## Human plasma metabolites before, immediately after and one hour after a 90-minute endurance run

Young adult volunteers gave blood before a 90-minute outdoor run at 75–80% of heart-rate effort, immediately after finishing, and after 60 minutes of recovery. Plasma was profiled by targeted LC-MS/MS covering amino acids, organic acids, acylcarnitines, fatty acids, nucleotides and other small molecules. Acylcarnitines are the form in which fatty acids are carried into mitochondria for oxidation, so their blood levels rise when fat burning outpaces complete oxidation. Participants ate a banana after the baseline sample and before the run.

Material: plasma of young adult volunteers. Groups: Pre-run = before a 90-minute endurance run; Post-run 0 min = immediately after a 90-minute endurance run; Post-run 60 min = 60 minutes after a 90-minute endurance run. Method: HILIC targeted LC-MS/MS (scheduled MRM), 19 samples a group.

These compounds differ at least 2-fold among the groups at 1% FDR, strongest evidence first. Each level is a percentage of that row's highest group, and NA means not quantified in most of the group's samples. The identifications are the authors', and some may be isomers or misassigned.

| Molecule | Pre-run | Post-run 0 min | Post-run 60 min |
| --- | --- | --- | --- |
| Succinic acid | 26 | 100 | 29 |
| Glycerol | 23 | 100 | 46 |
| CAR 3:0;DC | 21 | 51 | 100 |
| CAR 6:0 | 22 | 100 | 34 |
| CAR 14:0 | 29 | 100 | 79 |
| CAR 12:0 | 26 | 100 | 53 |
| Dopamine | 28 | 100 | 44 |
| Malic acid | 32 | 100 | 43 |
| CAR 12:1 | 28 | 100 | 59 |
| Fumaric acid | 35 | 100 | 50 |
| CAR 18:1;O | 31 | 97 | 100 |
| CAR 8:0 | 31 | 100 | 50 |
| CAR 14:1;OH | 30 | 100 | 70 |
| CAR 10:1 | 33 | 100 | 45 |
| Oleic acid | 37 | 100 | 81 |
| Linoleic acid | 38 | 100 | 76 |
| 13-HODE | 33 | 100 | 51 |
| Xanthine | 39 | 100 | 72 |
| Tiglylglycine | 33 | 100 | 60 |
| CAR 10:0 | 37 | 100 | 43 |
| Lactic acid | 39 | 100 | 58 |
| CAR 16:1 | 37 | 100 | 70 |
| CAR 4:0 | 40 | 100 | 52 |
| 5-HETE | 40 | 100 | 66 |
| CAR 12:0;O | 43 | 100 | 74 |
| Hypoxanthine | 43 | 100 | 59 |

Most varying metabolites peak immediately after the run. They include the citric acid cycle intermediates succinate, malate and fumarate, lactate, markers of fat mobilization such as glycerol, oleic and linoleic acid, a broad set of short-, medium- and long-chain acylcarnitines, and the purine breakdown products hypoxanthine and xanthine. A few rows, such as the dicarboxylic acylcarnitine CAR 3:0;DC, are highest after an hour of recovery. The baseline sample was taken before the pre-run banana, so early differences may partly reflect feeding as well as exercise.